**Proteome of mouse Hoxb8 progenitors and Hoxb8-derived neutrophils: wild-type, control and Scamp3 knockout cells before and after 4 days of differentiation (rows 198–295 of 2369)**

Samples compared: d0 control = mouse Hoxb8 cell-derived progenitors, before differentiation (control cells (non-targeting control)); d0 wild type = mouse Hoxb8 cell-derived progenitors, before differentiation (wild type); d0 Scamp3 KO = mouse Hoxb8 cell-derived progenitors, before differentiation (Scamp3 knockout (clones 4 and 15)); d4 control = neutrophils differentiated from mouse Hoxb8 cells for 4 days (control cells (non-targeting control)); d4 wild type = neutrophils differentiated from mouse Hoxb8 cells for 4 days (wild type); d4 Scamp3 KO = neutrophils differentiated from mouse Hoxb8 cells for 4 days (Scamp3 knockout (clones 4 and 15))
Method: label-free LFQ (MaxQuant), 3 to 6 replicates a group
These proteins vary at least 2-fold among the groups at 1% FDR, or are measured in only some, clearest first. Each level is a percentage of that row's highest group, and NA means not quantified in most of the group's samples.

Diaph2 – Protein diaphanous homolog 2 [d0 control = 10, d0 wild type = 13, d0 Scamp3 KO = 11, d4 control = 56, d4 wild type = 100, d4 Scamp3 KO = 75]
B4galt1 – Beta-1,4-galactosyltransferase 1 [d0 control = 9, d0 wild type = 12, d0 Scamp3 KO = 11, d4 control = 52, d4 wild type = 74, d4 Scamp3 KO = 100]
Myh9 – Myosin-9 [d0 control = 17, d0 wild type = 23, d0 Scamp3 KO = 20, d4 control = 100, d4 wild type = 100, d4 Scamp3 KO = 96]
Rap2c – Ras-related protein Rap-2c [d0 control = 14, d0 wild type = 20, d0 Scamp3 KO = 15, d4 control = 81, d4 wild type = 93, d4 Scamp3 KO = 100]
Vasp – Vasodilator-stimulated phosphoprotein [d0 control = 14, d0 wild type = 15, d0 Scamp3 KO = 13, d4 control = 100, d4 wild type = 80, d4 Scamp3 KO = 61]
Mdc1 – Mediator of DNA damage checkpoint protein 1 [d0 control = 100, d0 wild type = 71, d0 Scamp3 KO = 86, d4 control = 24, d4 wild type = 4, d4 Scamp3 KO = 14]
Pdcd4 – Programmed cell death protein 4 [d0 control = 100, d0 wild type = 57, d0 Scamp3 KO = 69, d4 control = 9, d4 wild type = 4, d4 Scamp3 KO = 7]
Anxa3 – Annexin A3 [d0 control = 15, d0 wild type = 17, d0 Scamp3 KO = 14, d4 control = 100, d4 wild type = 100, d4 Scamp3 KO = 70]
Carhsp1 – Calcium-regulated heat stable protein 1 [d0 control = 12, d0 wild type = 16, d0 Scamp3 KO = 14, d4 control = 66, d4 wild type = 100, d4 Scamp3 KO = 91]
Heatr1 – HEAT repeat-containing protein 1 [d0 control = 100, d0 wild type = 91, d0 Scamp3 KO = 92, d4 control = 25, d4 wild type = 7, d4 Scamp3 KO = 32]
Pnpla7 – Patatin-like phospholipase domain-containing protein 7 [d0 control = 4, d0 wild type = 14, d0 Scamp3 KO = 9, d4 control = 46, d4 wild type = 45, d4 Scamp3 KO = 100]
Atp6v1c1 – V-type proton ATPase subunit C 1 [d0 control = 19, d0 wild type = 21, d0 Scamp3 KO = 25, d4 control = 85, d4 wild type = 88, d4 Scamp3 KO = 100]
Kif11 – Kinesin-like protein KIF11 [d0 control = 62, d0 wild type = 74, d0 Scamp3 KO = 100, d4 control = 9, d4 wild type = 4, d4 Scamp3 KO = 19]
Tp53bp1 – TP53-binding protein 1 [d0 control = 67, d0 wild type = 99, d0 Scamp3 KO = 100, d4 control = 9, d4 wild type = 18, d4 Scamp3 KO = 12]
Bod1l – Biorientation of chromosomes in cell division protein 1-like 1 [d0 control = 54, d0 wild type = 100, d0 Scamp3 KO = 47, d4 control = 7, d4 wild type = 14, d4 Scamp3 KO = 7]
Bzw2 – eIF5-mimic protein 1 [d0 control = 100, d0 wild type = 67, d0 Scamp3 KO = 75, d4 control = 20, d4 wild type = 17, d4 Scamp3 KO = 17]
Hpcal1/Hpca – Hippocalcin-like protein 1 [d0 control = 29, d0 wild type = 18, d0 Scamp3 KO = 17, d4 control = 100, d4 wild type = 96, d4 Scamp3 KO = 69]
Lcp2 – Lymphocyte cytosolic protein 2 [d0 control = 6, d0 wild type = 9, d0 Scamp3 KO = 7, d4 control = 100, d4 wild type = 72, d4 Scamp3 KO = 56]
Fads2 – Acyl-CoA 6-desaturase [d0 control = 100, d0 wild type = 62, d0 Scamp3 KO = 89, d4 control = 20, d4 wild type = 5, d4 Scamp3 KO = 34]
Ralb – Ras-related protein Ral-B [d0 control = 22, d0 wild type = 18, d0 Scamp3 KO = 19, d4 control = 100, d4 wild type = 75, d4 Scamp3 KO = 77]
Slc2a6 – Solute carrier family 2, facilitated glucose transporter member 6 [d0 control = 8, d0 wild type = 9, d0 Scamp3 KO = 11, d4 control = 50, d4 wild type = 92, d4 Scamp3 KO = 100]
Cap1 – Adenylyl cyclase-associated protein 1 [d0 control = 15, d0 wild type = 17, d0 Scamp3 KO = 16, d4 control = 89, d4 wild type = 100, d4 Scamp3 KO = 74]
Osbpl2 – Oxysterol-binding protein-related protein 2 [d0 control = 15, d0 wild type = 22, d0 Scamp3 KO = 20, d4 control = 97, d4 wild type = 91, d4 Scamp3 KO = 100]
Parp1 – Poly [ADP-ribose] polymerase 1 [d0 control = 100, d0 wild type = 84, d0 Scamp3 KO = 92, d4 control = 21, d4 wild type = 19, d4 Scamp3 KO = 13]
FRRS1 – Ferric-chelate reductase 1 [d0 control = 17, d0 wild type = 22, d0 Scamp3 KO = 21, d4 control = 100, d4 wild type = 73, d4 Scamp3 KO = 82]
Thy1 – Thy-1 membrane glycoprotein [d0 control = 35, d0 wild type = 100, d0 Scamp3 KO = 43, d4 control = NA, d4 wild type = 7, d4 Scamp3 KO = 4]
Napsa – Napsin-A [d0 control = 4, d0 wild type = 5, d0 Scamp3 KO = 7, d4 control = 100, d4 wild type = 44, d4 Scamp3 KO = 37]
Rhob – Rho-related GTP-binding protein RhoB [d0 control = 13, d0 wild type = 12, d0 Scamp3 KO = 10, d4 control = 100, d4 wild type = 88, d4 Scamp3 KO = 100]
Iqgap1 – Ras GTPase-activating-like protein IQGAP1 [d0 control = 19, d0 wild type = 23, d0 Scamp3 KO = 19, d4 control = 89, d4 wild type = 100, d4 Scamp3 KO = 81]
Aatf – Protein AATF [d0 control = 100, d0 wild type = 58, d0 Scamp3 KO = 86, d4 control = 14, d4 wild type = NA, d4 Scamp3 KO = 4]
Nceh1 – Neutral cholesterol ester hydrolase 1 [d0 control = 14, d0 wild type = 20, d0 Scamp3 KO = 18, d4 control = 79, d4 wild type = 62, d4 Scamp3 KO = 100]
Pnkp – Bifunctional polynucleotide phosphatase/kinase [d0 control = 15, d0 wild type = 17, d0 Scamp3 KO = 15, d4 control = 91, d4 wild type = 100, d4 Scamp3 KO = 81]
Cebpe – CCAAT/enhancer-binding protein epsilon [d0 control = 31, d0 wild type = 10, d0 Scamp3 KO = 17, d4 control = 100, d4 wild type = 49, d4 Scamp3 KO = 67]
Galc – Galactocerebrosidase [d0 control = 12, d0 wild type = 9, d0 Scamp3 KO = 8, d4 control = 95, d4 wild type = 100, d4 Scamp3 KO = 43]
Rsl1d1 – Ribosomal L1 domain-containing protein 1 [d0 control = 97, d0 wild type = 79, d0 Scamp3 KO = 100, d4 control = 10, d4 wild type = 9, d4 Scamp3 KO = 18]
Acox3 – Peroxisomal acyl-coenzyme A oxidase 3 [d0 control = 11, d0 wild type = 11, d0 Scamp3 KO = 9, d4 control = 48, d4 wild type = 75, d4 Scamp3 KO = 100]
Gnai2 – Guanine nucleotide-binding protein G(i) subunit alpha-2 [d0 control = 19, d0 wild type = 22, d0 Scamp3 KO = 22, d4 control = 100, d4 wild type = 83, d4 Scamp3 KO = 73]
Trmt2a – tRNA (uracil-5-)-methyltransferase homolog A [d0 control = 87, d0 wild type = 82, d0 Scamp3 KO = 100, d4 control = 18, d4 wild type = 9, d4 Scamp3 KO = 18]
Rassf2 – Ras association domain-containing protein 2 [d0 control = 19, d0 wild type = 23, d0 Scamp3 KO = 21, d4 control = 80, d4 wild type = 100, d4 Scamp3 KO = 100]
Gclm – Glutamate--cysteine ligase regulatory subunit [d0 control = 15, d0 wild type = 14, d0 Scamp3 KO = 13, d4 control = 95, d4 wild type = 90, d4 Scamp3 KO = 100]
Ca2 – Carbonic anhydrase 2 [d0 control = 100, d0 wild type = 74, d0 Scamp3 KO = 100, d4 control = 17, d4 wild type = 15, d4 Scamp3 KO = 12]
Arfgef1 – Brefeldin A-inhibited guanine nucleotide-exchange protein 1 [d0 control = 27, d0 wild type = 23, d0 Scamp3 KO = 20, d4 control = 100, d4 wild type = 73, d4 Scamp3 KO = 88]
Stat1 – Signal transducer and activator of transcription 1 [d0 control = 21, d0 wild type = 20, d0 Scamp3 KO = 17, d4 control = 100, d4 wild type = 84, d4 Scamp3 KO = 92]
Tbl3 – Transducin beta-like protein 3 [d0 control = 100, d0 wild type = 80, d0 Scamp3 KO = 93, d4 control = 5, d4 wild type = 4, d4 Scamp3 KO = 15]
Hist2h2aa1/H2ac20 – Histone H2A type 2-A [d0 control = 1, d0 wild type = 2, d0 Scamp3 KO = 3, d4 control = 100, d4 wild type = 25, d4 Scamp3 KO = 11]
Lgals9 – Galectin-9 [d0 control = 85, d0 wild type = 100, d0 Scamp3 KO = 74, d4 control = 26, d4 wild type = 18, d4 Scamp3 KO = 18]
Asah1 – Acid ceramidase [d0 control = 18, d0 wild type = 19, d0 Scamp3 KO = 17, d4 control = 100, d4 wild type = 94, d4 Scamp3 KO = 44]
Calcrl – Calcitonin gene-related peptide type 1 receptor [d0 control = 97, d0 wild type = 89, d0 Scamp3 KO = 100, d4 control = 17, d4 wild type = 7, d4 Scamp3 KO = 13]
Prkcb – Protein kinase C beta type [d0 control = 11, d0 wild type = 13, d0 Scamp3 KO = 10, d4 control = 46, d4 wild type = 77, d4 Scamp3 KO = 100]
Gdi1 – Rab GDP dissociation inhibitor alpha [d0 control = 15, d0 wild type = 20, d0 Scamp3 KO = 22, d4 control = 77, d4 wild type = 100, d4 Scamp3 KO = 79]
Ugdh – UDP-glucose 6-dehydrogenase [d0 control = 12, d0 wild type = 17, d0 Scamp3 KO = 11, d4 control = 52, d4 wild type = 100, d4 Scamp3 KO = 55]
Otud4 – OTU domain-containing protein 4 [d0 control = 75, d0 wild type = 91, d0 Scamp3 KO = 100, d4 control = 10, d4 wild type = 11, d4 Scamp3 KO = 14]
Swi5 – DNA repair protein SWI5 homolog [d0 control = 79, d0 wild type = 85, d0 Scamp3 KO = 100, d4 control = NA, d4 wild type = 9, d4 Scamp3 KO = NA]
Fkbp4 – Peptidyl-prolyl cis-trans isomerase FKBP4 [d0 control = 97, d0 wild type = 98, d0 Scamp3 KO = 100, d4 control = 24, d4 wild type = 28, d4 Scamp3 KO = 19]
Prim1 – DNA primase small subunit [d0 control = 100, d0 wild type = 100, d0 Scamp3 KO = 87, d4 control = 18, d4 wild type = 19, d4 Scamp3 KO = 16]
Micu1 – Calcium uptake protein 1, mitochondrial [d0 control = 15, d0 wild type = 12, d0 Scamp3 KO = 13, d4 control = 71, d4 wild type = 78, d4 Scamp3 KO = 100]
Wdr43 – WD repeat-containing protein 43 [d0 control = 100, d0 wild type = 62, d0 Scamp3 KO = 79, d4 control = 6, d4 wild type = NA, d4 Scamp3 KO = 8]
Atg7 – Ubiquitin-like modifier-activating enzyme ATG7 [d0 control = 17, d0 wild type = 20, d0 Scamp3 KO = 18, d4 control = 78, d4 wild type = 100, d4 Scamp3 KO = 80]
Pstpip1 – Proline-serine-threonine phosphatase-interacting protein 1 [d0 control = 20, d0 wild type = 22, d0 Scamp3 KO = 18, d4 control = 93, d4 wild type = 100, d4 Scamp3 KO = 73]
Plec – Plectin [d0 control = 18, d0 wild type = 35, d0 Scamp3 KO = 22, d4 control = 79, d4 wild type = 100, d4 Scamp3 KO = 87]
Fcer1g – High affinity immunoglobulin epsilon receptor subunit gamma [d0 control = 18, d0 wild type = 20, d0 Scamp3 KO = 13, d4 control = 100, d4 wild type = 65, d4 Scamp3 KO = 74]
Stx3 – Syntaxin-3 [d0 control = 9, d0 wild type = 9, d0 Scamp3 KO = 11, d4 control = 52, d4 wild type = 100, d4 Scamp3 KO = 88]
Fcn2 – Ficolin-2 [d0 control = 19, d0 wild type = 13, d0 Scamp3 KO = 7, d4 control = 91, d4 wild type = 53, d4 Scamp3 KO = 100]
Pum3 – Pumilio homolog 3 [d0 control = 82, d0 wild type = 82, d0 Scamp3 KO = 100, d4 control = 14, d4 wild type = 7, d4 Scamp3 KO = 18]
Myl6 – Myosin light polypeptide 6 [d0 control = 18, d0 wild type = 21, d0 Scamp3 KO = 19, d4 control = 90, d4 wild type = 100, d4 Scamp3 KO = 88]
Chaf1a – Chromatin assembly factor 1 subunit A [d0 control = 100, d0 wild type = 54, d0 Scamp3 KO = 61, d4 control = 14, d4 wild type = 7, d4 Scamp3 KO = 5]
Tut7 – Terminal uridylyltransferase 7 [d0 control = 15, d0 wild type = 10, d0 Scamp3 KO = 11, d4 control = 48, d4 wild type = 80, d4 Scamp3 KO = 100]
Arhgap4 – Rho GTPase activating protein 4 [d0 control = 22, d0 wild type = 21, d0 Scamp3 KO = 24, d4 control = 100, d4 wild type = 81, d4 Scamp3 KO = 100]
Mcu – Calcium uniporter protein, mitochondrial [d0 control = 17, d0 wild type = 16, d0 Scamp3 KO = 13, d4 control = 89, d4 wild type = 67, d4 Scamp3 KO = 100]
Eml4 – Echinoderm microtubule-associated protein-like 4 [d0 control = 100, d0 wild type = 71, d0 Scamp3 KO = 63, d4 control = 21, d4 wild type = 22, d4 Scamp3 KO = 13]
Grk6 – G protein-coupled receptor kinase 6 [d0 control = 16, d0 wild type = 16, d0 Scamp3 KO = 23, d4 control = 87, d4 wild type = 80, d4 Scamp3 KO = 100]
Tacc3 – Transforming acidic coiled-coil-containing protein 3 [d0 control = 100, d0 wild type = 47, d0 Scamp3 KO = 95, d4 control = 14, d4 wild type = 14, d4 Scamp3 KO = 18]
Anxa4 – Annexin A4 [d0 control = 17, d0 wild type = 22, d0 Scamp3 KO = 19, d4 control = 90, d4 wild type = 100, d4 Scamp3 KO = 79]
Ddx56 – Probable ATP-dependent RNA helicase DDX56 [d0 control = 100, d0 wild type = 66, d0 Scamp3 KO = 87, d4 control = 7, d4 wild type = NA, d4 Scamp3 KO = 11]
Arhgdib – Rho GDP-dissociation inhibitor 2 [d0 control = 14, d0 wild type = 16, d0 Scamp3 KO = 17, d4 control = 100, d4 wild type = 86, d4 Scamp3 KO = 59]
Mrfap1 – MORF4 family-associated protein 1 [d0 control = 96, d0 wild type = 67, d0 Scamp3 KO = 100, d4 control = 28, d4 wild type = 13, d4 Scamp3 KO = 17]
Myl12b/Myl9 – Myosin regulatory light chain 12B [d0 control = 16, d0 wild type = 24, d0 Scamp3 KO = 19, d4 control = 100, d4 wild type = 100, d4 Scamp3 KO = 86]
Ubqln4 – Ubiquilin-4 [d0 control = 100, d0 wild type = 69, d0 Scamp3 KO = 73, d4 control = 16, d4 wild type = 15, d4 Scamp3 KO = 9]
Cd82 – CD82 antigen [d0 control = 13, d0 wild type = 24, d0 Scamp3 KO = 12, d4 control = 91, d4 wild type = 99, d4 Scamp3 KO = 100]
Alox5ap – Arachidonate 5-lipoxygenase-activating protein [d0 control = 1, d0 wild type = 2, d0 Scamp3 KO = 1, d4 control = 100, d4 wild type = 14, d4 Scamp3 KO = 14]
Pcna – Proliferating cell nuclear antigen [d0 control = 90, d0 wild type = 98, d0 Scamp3 KO = 100, d4 control = 29, d4 wild type = 28, d4 Scamp3 KO = 18]
Rhog – Rho-related GTP-binding protein RhoG [d0 control = 24, d0 wild type = 25, d0 Scamp3 KO = 21, d4 control = 100, d4 wild type = 85, d4 Scamp3 KO = 77]
Dut – Deoxyuridine 5'-triphosphate nucleotidohydrolase [d0 control = 84, d0 wild type = 84, d0 Scamp3 KO = 100, d4 control = 16, d4 wild type = 17, d4 Scamp3 KO = 18]
Olfm4 – Olfactomedin-4 [d0 control = NA, d0 wild type = NA, d0 Scamp3 KO = NA, d4 control = 100, d4 wild type = 30, d4 Scamp3 KO = 7]
Rnpep – Aminopeptidase B [d0 control = 29, d0 wild type = 23, d0 Scamp3 KO = 20, d4 control = 100, d4 wild type = 83, d4 Scamp3 KO = 73]
Psen1 – Presenilin-1 [d0 control = 14, d0 wild type = 12, d0 Scamp3 KO = 12, d4 control = 100, d4 wild type = 40, d4 Scamp3 KO = 63]
Kctd12 – BTB/POZ domain-containing protein KCTD12 [d0 control = 19, d0 wild type = 22, d0 Scamp3 KO = 18, d4 control = 100, d4 wild type = 89, d4 Scamp3 KO = 71]
Psat1 – Phosphoserine aminotransferase [d0 control = 76, d0 wild type = 90, d0 Scamp3 KO = 100, d4 control = 21, d4 wild type = 23, d4 Scamp3 KO = 23]
Nup50 – Nuclear pore complex protein Nup50 [d0 control = 100, d0 wild type = 72, d0 Scamp3 KO = 94, d4 control = 9, d4 wild type = 25, d4 Scamp3 KO = 13]
Tnfaip8l2 – Tumor necrosis factor alpha-induced protein 8-like protein 2 [d0 control = 12, d0 wild type = 20, d0 Scamp3 KO = 18, d4 control = 77, d4 wild type = 100, d4 Scamp3 KO = 79]
Anxa7 – Annexin A7 [d0 control = 20, d0 wild type = 22, d0 Scamp3 KO = 22, d4 control = 100, d4 wild type = 85, d4 Scamp3 KO = 95]
Pon2 – Serum paraoxonase/arylesterase 2 [d0 control = 19, d0 wild type = 20, d0 Scamp3 KO = 21, d4 control = 76, d4 wild type = 74, d4 Scamp3 KO = 100]
Prkcd – Protein kinase C delta type [d0 control = 18, d0 wild type = 24, d0 Scamp3 KO = 22, d4 control = 93, d4 wild type = 100, d4 Scamp3 KO = 93]
Vav1 – Proto-oncogene vav [d0 control = 31, d0 wild type = 21, d0 Scamp3 KO = 22, d4 control = 100, d4 wild type = 71, d4 Scamp3 KO = 82]
Cd47 – Leukocyte surface antigen CD47 [d0 control = 17, d0 wild type = 30, d0 Scamp3 KO = 31, d4 control = 88, d4 wild type = 80, d4 Scamp3 KO = 100]
Unc13d – Protein unc-13 homolog D [d0 control = 20, d0 wild type = 28, d0 Scamp3 KO = 27, d4 control = 63, d4 wild type = 76, d4 Scamp3 KO = 100]
Scamp1 – Secretory carrier-associated membrane protein 1 [d0 control = 16, d0 wild type = 28, d0 Scamp3 KO = 27, d4 control = 70, d4 wild type = 86, d4 Scamp3 KO = 100]
Atp6v1a – V-type proton ATPase catalytic subunit A [d0 control = 21, d0 wild type = 25, d0 Scamp3 KO = 25, d4 control = 81, d4 wild type = 100, d4 Scamp3 KO = 94]